**Plasma acylcarnitines in LDLR-deficient mice on a high-fat high-sucrose diet with CLA isomers or caloric restriction**

LDL receptor knockout mice, a model prone to hyperlipidaemia, were fed a high-fat high-sucrose diet either unsupplemented or supplemented with the 9,11 or the 10,12 isomer of conjugated linoleic acid (CLA). A fourth group was calorie restricted to match the weight loss seen with CLA, separating effects of the fatty acid from those of weight loss. Acylcarnitines are fatty acids linked to carnitine for transport into mitochondria, so their plasma levels are used as a readout of fatty acid oxidation.

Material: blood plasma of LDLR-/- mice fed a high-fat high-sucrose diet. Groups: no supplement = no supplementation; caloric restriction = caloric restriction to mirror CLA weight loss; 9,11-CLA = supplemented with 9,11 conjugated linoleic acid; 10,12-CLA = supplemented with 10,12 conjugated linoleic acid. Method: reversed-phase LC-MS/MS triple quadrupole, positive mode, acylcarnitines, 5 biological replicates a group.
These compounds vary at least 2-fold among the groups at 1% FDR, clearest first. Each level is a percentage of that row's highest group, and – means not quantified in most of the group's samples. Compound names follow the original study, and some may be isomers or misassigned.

| metabolite | no supplement | caloric restriction | 9,11-CLA | 10,12-CLA |
| --- | --- | --- | --- | --- |
| CAR 20:1 | 64 | 30 | 100 | 78 |
| CAR 8:1 | 100 | 30 | 36 | 37 |
| CAR 16:1 | 74 | 33 | 100 | 55 |
| CAR 16:0;OH | 100 | 36 | 72 | 50 |
| CAR 12:0;OH | 100 | 41 | 94 | 43 |
| CAR 14:0;OH | 100 | 41 | 71 | 43 |
| CAR 16:0 | 80 | 46 | 100 | 71 |

In every varying row, the calorie-restricted mice have the lowest level. The long-chain species CAR 16:0, CAR 16:1 and CAR 20:1 are highest with 9,11-CLA. The hydroxylated species CAR 12:0;OH, 14:0;OH and 16:0;OH, which are intermediates of beta-oxidation, and CAR 8:1 are highest in unsupplemented mice.